Polar metabolites in human BIN-67 ovarian cancer cells deprived of glucose or glutamine

BIN-67 is a cell line from small cell carcinoma of the ovary, hypercalcemic type, a cancer that lacks both SWI/SNF ATPases, SMARCA4 and SMARCA2. Loss of these remodelers lowers the glucose transporter GLUT1 and makes the cells lean on glutamine to feed the TCA cycle and oxidative phosphorylation. The cells were kept for 24 h in complete RPMI with dialyzed serum, or in the same medium lacking either glucose or glutamine. Methanol extracts were then profiled by GC-MS after silyl derivatization.

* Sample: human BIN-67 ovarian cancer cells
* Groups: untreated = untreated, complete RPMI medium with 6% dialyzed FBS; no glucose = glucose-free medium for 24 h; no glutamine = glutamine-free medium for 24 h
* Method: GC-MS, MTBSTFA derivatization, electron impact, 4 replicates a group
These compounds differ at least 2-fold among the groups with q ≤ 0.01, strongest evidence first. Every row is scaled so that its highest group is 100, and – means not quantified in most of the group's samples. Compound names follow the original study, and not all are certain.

* Glutamine; untreated = 100, no glucose = 31, no glutamine = <1
* Aspartic acid; untreated = 19, no glucose = 100, no glutamine = <1
* Dihydroxyacetone phosphate; untreated = 39, no glucose = <1, no glutamine = 100
* Serine; untreated = 6, no glucose = 10, no glutamine = 100
* Phenylalanine; untreated = 7, no glucose = 23, no glutamine = 100
* Valine; untreated = 7, no glucose = 31, no glutamine = 100
* Lactic acid; untreated = 65, no glucose = 6, no glutamine = 100
* Malic acid; untreated = 100, no glucose = 71, no glutamine = 5
* 2-Oxoglutaric acid; untreated = 100, no glucose = 32, no glutamine = 3
* Tyrosine; untreated = 10, no glucose = 30, no glutamine = 100
* Pyroglutamic acid; untreated = 69, no glucose = 100, no glutamine = 9
* Tryptophan; untreated = 12, no glucose = 36, no glutamine = 100
* Lysine; untreated = 12, no glucose = 44, no glutamine = 100
* Citric acid; untreated = 100, no glucose = 14, no glutamine = 9
* Histidine; untreated = 12, no glucose = 16, no glutamine = 100
* Pyruvic acid; untreated = 100, no glucose = 58, no glutamine = 7
* Leucine; untreated = 16, no glucose = 46, no glutamine = 100
* Threonine; untreated = 14, no glucose = 24, no glutamine = 100
* Glycerol 3-phosphate; untreated = 10, no glucose = 12, no glutamine = 100
* Homoserine; untreated = 11, no glucose = 36, no glutamine = 100
* Methionine; untreated = 16, no glucose = 45, no glutamine = 100
* Isoleucine; untreated = 20, no glucose = 59, no glutamine = 100
* Glutamic acid; untreated = 94, no glucose = 100, no glutamine = 22
* Succinic acid; untreated = 33, no glucose = 100, no glutamine = 22
* Glycine; untreated = 22, no glucose = 40, no glutamine = 100
* Alanine; untreated = 28, no glucose = 21, no glutamine = 100
* Glycerol; untreated = 25, no glucose = 23, no glutamine = 100
* Hypoxanthine; untreated = 9, no glucose = 11, no glutamine = 100
* Ornithine; untreated = 26, no glucose = 60, no glutamine = 100
* Asparagine; untreated = 27, no glucose = 28, no glutamine = 100
* cis-Aconitic acid; untreated = 100, no glucose = 33, no glutamine = 32
* 2-Hydroxybutyric acid; untreated = 37, no glucose = 32, no glutamine = 100
* Fumaric acid; untreated = 80, no glucose = 100, no glutamine = 28
* GABA; untreated = 32, no glucose = 100, no glutamine = 42
* Glycerol 2-phosphate; untreated = 23, no glucose = 26, no glutamine = 100
* Proline; untreated = 24, no glucose = 61, no glutamine = 100
* Hydroxyproline; untreated = 25, no glucose = 66, no glutamine = 100
* Aminoadipic acid; untreated = 69, no glucose = 100, no glutamine = 49

Glutamine drops to the lowest level in glutamine-free medium, while dihydroxyacetone phosphate and lactate are lowest without glucose, as expected for the missing nutrient. The TCA intermediates 2-oxoglutarate, malate and citrate are lowest in glutamine-deprived cells, though citrate also falls sharply without glucose. Many free amino acids, including serine, the branched-chain and aromatic amino acids, lysine and histidine, peak after glutamine withdrawal, which may reflect slowed protein synthesis or a stress response rather than greater uptake.